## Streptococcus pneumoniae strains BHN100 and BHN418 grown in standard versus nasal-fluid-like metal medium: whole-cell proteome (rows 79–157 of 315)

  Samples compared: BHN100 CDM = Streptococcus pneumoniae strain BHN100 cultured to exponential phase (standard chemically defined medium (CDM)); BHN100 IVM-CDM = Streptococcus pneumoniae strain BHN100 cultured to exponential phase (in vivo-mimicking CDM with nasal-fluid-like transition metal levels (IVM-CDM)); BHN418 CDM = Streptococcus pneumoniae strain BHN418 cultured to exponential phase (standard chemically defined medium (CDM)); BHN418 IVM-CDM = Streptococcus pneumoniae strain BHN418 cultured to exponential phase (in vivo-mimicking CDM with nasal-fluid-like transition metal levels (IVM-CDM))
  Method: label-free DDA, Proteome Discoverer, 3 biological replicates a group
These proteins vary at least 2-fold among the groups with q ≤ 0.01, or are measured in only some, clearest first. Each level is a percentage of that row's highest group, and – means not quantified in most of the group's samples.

  SP_0145 – Transporter, major facilitator family protein: BHN100 CDM = 100, BHN100 IVM-CDM = 51, BHN418 CDM = 18, BHN418 IVM-CDM = 22
  sp_0980 – O-methyltransferase: BHN100 CDM = 19, BHN100 IVM-CDM = 55, BHN418 CDM = 26, BHN418 IVM-CDM = 100
  SP_1034 – iron ABC transporter permease: BHN100 CDM = 11, BHN100 IVM-CDM = 12, BHN418 CDM = 43, BHN418 IVM-CDM = 100
  H-INV:HIT000292931: BHN100 CDM = 69, BHN100 IVM-CDM = 100, BHN418 CDM = 18, BHN418 IVM-CDM = 16
  sp_0749 – branched-chain amino acid ABC transporter substrate-binding protein: BHN100 CDM = 53, BHN100 IVM-CDM = 100, BHN418 CDM = 30, BHN418 IVM-CDM = 85
  sp_0035 – aromatic amino acid aminotransferase: BHN100 CDM = 100, BHN100 IVM-CDM = 60, BHN418 CDM = 55, BHN418 IVM-CDM = 30
  SP_0984 – phosphoglycerate mutase: BHN100 CDM = 85, BHN100 IVM-CDM = 100, BHN418 CDM = 26, BHN418 IVM-CDM = 53
  SP_1653 – ABC transporter ATP-binding protein: BHN100 CDM = 30, BHN100 IVM-CDM = 14, BHN418 CDM = 100, BHN418 IVM-CDM = 64
  SP_2021 – glycosyl hydrolase: BHN100 CDM = 49, BHN100 IVM-CDM = 12, BHN418 CDM = 100, BHN418 IVM-CDM = 32
  sodA – Superoxide dismutase [Mn]: BHN100 CDM = 98, BHN100 IVM-CDM = 29, BHN418 CDM = 100, BHN418 IVM-CDM = 29
  SP_0823 – amino acid ABC transporter permease: BHN100 CDM = 19, BHN100 IVM-CDM = 21, BHN418 CDM = 100, BHN418 IVM-CDM = 90
  SP_0182 – methylcrotonoyl-CoA carboxylase: BHN100 CDM = 100, BHN100 IVM-CDM = 54, BHN418 CDM = 52, BHN418 IVM-CDM = 22
  SP_1548 – Cell shape-determining protein: BHN100 CDM = 84, BHN100 IVM-CDM = 100, BHN418 CDM = 29, BHN418 IVM-CDM = 38
  SP_1040 – resolvase family site-specific recombinase: BHN100 CDM = 100, BHN100 IVM-CDM = 99, BHN418 CDM = 25, BHN418 IVM-CDM = 23
  SP_1012 – Queuosine transporter QueT: BHN100 CDM = 100, BHN100 IVM-CDM = 70, BHN418 CDM = 14, BHN418 IVM-CDM = 21
  SP_1856 – MerR family transcriptional regulator: BHN100 CDM = 26, BHN100 IVM-CDM = 19, BHN418 CDM = 73, BHN418 IVM-CDM = 100
  SP_2055 – zinc-containing alcohol dehydrogenase: BHN100 CDM = 94, BHN100 IVM-CDM = 100, BHN418 CDM = 28, BHN418 IVM-CDM = 30
  SP_0666 – AB hydrolase-1 domain-containing protein: BHN100 CDM = 85, BHN100 IVM-CDM = 100, BHN418 CDM = 16, BHN418 IVM-CDM = 27
  SP_0647 – PTS system transporter subunit IIC: BHN100 CDM = 86, BHN100 IVM-CDM = 100, BHN418 CDM = 17, BHN418 IVM-CDM = 38
  SP_1863 – MarR family transcriptional regulator: BHN100 CDM = 100, BHN100 IVM-CDM = 69, BHN418 CDM = 48, BHN418 IVM-CDM = 18
  SP_1915 – HTH LytTR-type domain-containing protein: BHN100 CDM = 50, BHN100 IVM-CDM = 100, BHN418 CDM = 18, BHN418 IVM-CDM = 14
  SP_1996 – universal stress protein: BHN100 CDM = 100, BHN100 IVM-CDM = 61, BHN418 CDM = 29, BHN418 IVM-CDM = 18
  SP_0646 – PTS system transporter subunit IIB: BHN100 CDM = 80, BHN100 IVM-CDM = 100, BHN418 CDM = 23, BHN418 IVM-CDM = 26
  sp_2219 – hypothetical protein: BHN100 CDM = 100, BHN100 IVM-CDM = 81, BHN418 CDM = 22, BHN418 IVM-CDM = 16
  SP_0098 – DUF4097 domain-containing protein: BHN100 CDM = 27, BHN100 IVM-CDM = 21, BHN418 CDM = 100, BHN418 IVM-CDM = 36
  rlmN – Probable dual-specificity RNA methyltransferase RlmN: BHN100 CDM = 13, BHN100 IVM-CDM = 19, BHN418 CDM = 15, BHN418 IVM-CDM = 100
  sp_x1689 – anotationx1689: BHN100 CDM = 18, BHN100 IVM-CDM = 25, BHN418 CDM = 100, BHN418 IVM-CDM = 26
  SP_1471 – oxidoreductase: BHN100 CDM = 33, BHN100 IVM-CDM = 98, BHN418 CDM = 36, BHN418 IVM-CDM = 100
  SP_2225 – Peptidase M16 C-terminal domain-containing protein: BHN100 CDM = 36, BHN100 IVM-CDM = 26, BHN418 CDM = 100, BHN418 IVM-CDM = 70
  sp_0648 – beta-galactosidase: BHN100 CDM = 77, BHN100 IVM-CDM = 100, BHN418 CDM = 23, BHN418 IVM-CDM = 36
  SP_0496 – Na/Pi cotransporter II-like protein: BHN100 CDM = 58, BHN100 IVM-CDM = 100, BHN418 CDM = 16, BHN418 IVM-CDM = 14
  SP_1089 – glutamine amidotransferase: BHN100 CDM = 69, BHN100 IVM-CDM = 100, BHN418 CDM = 32, BHN418 IVM-CDM = 37
  SP_1901 – Uncharacterized RNA methyltransferase SP_1901: BHN100 CDM = 39, BHN100 IVM-CDM = 76, BHN418 CDM = 26, BHN418 IVM-CDM = 100
  SP_0203 – 30S ribosomal protein S10: BHN100 CDM = 21, BHN100 IVM-CDM = 77, BHN418 CDM = 70, BHN418 IVM-CDM = 100
  SP_2129 – PTS system ascorbate-specific transporter subunit IIC: BHN100 CDM = 84, BHN100 IVM-CDM = 100, BHN418 CDM = 55, BHN418 IVM-CDM = 21
  pyrF – Orotidine 5'-phosphate decarboxylase: BHN100 CDM = 91, BHN100 IVM-CDM = 100, BHN418 CDM = 12, BHN418 IVM-CDM = 64
  malC – Maltodextrin transport system permease protein MalC: BHN100 CDM = 100, BHN100 IVM-CDM = 9, BHN418 CDM = 78, BHN418 IVM-CDM = 88
  SP_1714 – GntR family transcriptional regulator: BHN100 CDM = 92, BHN100 IVM-CDM = 45, BHN418 CDM = 100, BHN418 IVM-CDM = 32
  aliA – Oligopeptide-binding protein AliA: BHN100 CDM = 39, BHN100 IVM-CDM = 70, BHN418 CDM = 45, BHN418 IVM-CDM = 100
  SP_1157 – voltage-gated chloride channel family protein: BHN100 CDM = 23, BHN100 IVM-CDM = 100, BHN418 CDM = 21, BHN418 IVM-CDM = 97
  sp_0508 – type I restriction-modification system subunit S: BHN100 CDM = 24, BHN100 IVM-CDM = 22, BHN418 CDM = 80, BHN418 IVM-CDM = 100
  SP_1546 – conserved_domain_protein: BHN100 CDM = 65, BHN100 IVM-CDM = 36, BHN418 CDM = 100, BHN418 IVM-CDM = 52
  malP – Maltodextrin phosphorylase: BHN100 CDM = 33, BHN100 IVM-CDM = 28, BHN418 CDM = 100, BHN418 IVM-CDM = 75
  endonuclease – namex1221: BHN100 CDM = 80, BHN100 IVM-CDM = 100, BHN418 CDM = 35, BHN418 IVM-CDM = 26
  SP_2028 – phosphotyrosine protein phosphatase: BHN100 CDM = 57, BHN100 IVM-CDM = 35, BHN418 CDM = 100, BHN418 IVM-CDM = 71
  SP_0197 – dihydrofolate synthetase: BHN100 CDM = 100, BHN100 IVM-CDM = 56, BHN418 CDM = 43, BHN418 IVM-CDM = 28
  SP_2226 – Uncharacterized protein: BHN100 CDM = 19, BHN100 IVM-CDM = 42, BHN418 CDM = 61, BHN418 IVM-CDM = 100
  SP_2039 – Uncharacterized protein: BHN100 CDM = 23, BHN100 IVM-CDM = 13, BHN418 CDM = 100, BHN418 IVM-CDM = 50
  trpC – Indole-3-glycerol phosphate synthase: BHN100 CDM = 98, BHN100 IVM-CDM = 100, BHN418 CDM = 30, BHN418 IVM-CDM = 29
  SP_1717 – ABC transporter ATP-binding protein: BHN100 CDM = 100, BHN100 IVM-CDM = 71, BHN418 CDM = 33, BHN418 IVM-CDM = 36
  sp_0048 – phosphoribosylglycinamide formyltransferase (EC:2.1.2.2): BHN100 CDM = 27, BHN100 IVM-CDM = 57, BHN418 CDM = 32, BHN418 IVM-CDM = 100
  malX – Maltooligosaccharide ABC transporter solute-binding lipoprotein: BHN100 CDM = 41, BHN100 IVM-CDM = 46, BHN418 CDM = 60, BHN418 IVM-CDM = 100
  SP_0479 – Trk family potassium uptake protein: BHN100 CDM = 100, BHN100 IVM-CDM = 81, BHN418 CDM = 38, BHN418 IVM-CDM = 24
  SP_1695 – acetyl xylan esterase: BHN100 CDM = 100, BHN100 IVM-CDM = 73, BHN418 CDM = 27, BHN418 IVM-CDM = 19
  ENSEMBL:ENSBTAP00000025008 – (Bos taurus) hypothetical protein: BHN100 CDM = 100, BHN100 IVM-CDM = 81, BHN418 CDM = 31, BHN418 IVM-CDM = 21
  SP_1264 – Conserved domain protein: BHN100 CDM = 29, BHN100 IVM-CDM = 50, BHN418 CDM = 66, BHN418 IVM-CDM = 100
  SP_1472 – oxidoreductase: BHN100 CDM = 39, BHN100 IVM-CDM = 100, BHN418 CDM = 34, BHN418 IVM-CDM = 81
  SP_1035 – iron-compound ABC transporter ATP-binding protein: BHN100 CDM = 32, BHN100 IVM-CDM = 41, BHN418 CDM = 75, BHN418 IVM-CDM = 100
  SP_1914 – LiaF transmembrane domain-containing protein: BHN100 CDM = 84, BHN100 IVM-CDM = 100, BHN418 CDM = 27, BHN418 IVM-CDM = 35
  SP_0869 – class-V aminotransferase: BHN100 CDM = 68, BHN100 IVM-CDM = 28, BHN418 CDM = 100, BHN418 IVM-CDM = 42
  SP_1003 – Pneumococcal histidine triad protein B: BHN100 CDM = 34, BHN100 IVM-CDM = 80, BHN418 CDM = 68, BHN418 IVM-CDM = 100
  SP_0770 – ABC transporter ATP-binding protein: BHN100 CDM = 57, BHN100 IVM-CDM = 100, BHN418 CDM = 38, BHN418 IVM-CDM = 75
  SP_1394 – amino acid ABC transporter amino acid-binding protein: BHN100 CDM = 41, BHN100 IVM-CDM = 51, BHN418 CDM = 100, BHN418 IVM-CDM = 58
  sp_0726 – phosphomethylpyrimidine kinase (EC:2.7.4.7): BHN100 CDM = 67, BHN100 IVM-CDM = 34, BHN418 CDM = 100, BHN418 IVM-CDM = 54
  SP_0191 – SP-0191-like C-terminal domain-containing protein: BHN100 CDM = 33, BHN100 IVM-CDM = 52, BHN418 CDM = 63, BHN418 IVM-CDM = 100
  walR – Transcriptional regulatory protein WalR: BHN100 CDM = 36, BHN100 IVM-CDM = 67, BHN418 CDM = 45, BHN418 IVM-CDM = 100
  prs1 – Ribose-phosphate pyrophosphokinase 1: BHN100 CDM = 44, BHN100 IVM-CDM = 53, BHN418 CDM = 93, BHN418 IVM-CDM = 100
  SP_0645 – PTS system transporter subunit IIA: BHN100 CDM = 92, BHN100 IVM-CDM = 100, BHN418 CDM = 24, BHN418 IVM-CDM = 29
  SP_1292 – SAP domain-containing protein: BHN100 CDM = 80, BHN100 IVM-CDM = 100, BHN418 CDM = 12, BHN418 IVM-CDM = 94
  sp_1267 – licC protein: BHN100 CDM = 41, BHN100 IVM-CDM = 52, BHN418 CDM = 81, BHN418 IVM-CDM = 100
  malQ – 4-alpha-glucanotransferase: BHN100 CDM = 57, BHN100 IVM-CDM = 37, BHN418 CDM = 100, BHN418 IVM-CDM = 90
  SP_1988 – immunity protein: BHN100 CDM = 98, BHN100 IVM-CDM = 100, BHN418 CDM = 37, BHN418 IVM-CDM = 45
  sp_0335 – cell division protein FtsL: BHN100 CDM = 24, BHN100 IVM-CDM = 54, BHN418 CDM = 37, BHN418 IVM-CDM = 100
  hexB – DNA mismatch repair protein HexB: BHN100 CDM = 44, BHN100 IVM-CDM = 39, BHN418 CDM = 100, BHN418 IVM-CDM = 72
  sp_1662 – hypothetical protein: BHN100 CDM = 43, BHN100 IVM-CDM = 100, BHN418 CDM = 28, BHN418 IVM-CDM = 88
  sp_0526 – response regulator BlpR: BHN100 CDM = 45, BHN100 IVM-CDM = 36, BHN418 CDM = 98, BHN418 IVM-CDM = 100
  metE – 5-methyltetrahydropteroyltriglutamate--homocysteine methyltransferase: BHN100 CDM = 65, BHN100 IVM-CDM = 100, BHN418 CDM = 40, BHN418 IVM-CDM = 53
  SP_2096 – N-acetyldiaminopimelate deacetylase: BHN100 CDM = 100, BHN100 IVM-CDM = 55, BHN418 CDM = 88, BHN418 IVM-CDM = 38
  SP_0892 – type I restriction-modification system, R subunit: BHN100 CDM = 82, BHN100 IVM-CDM = 100, BHN418 CDM = 32, BHN418 IVM-CDM = 49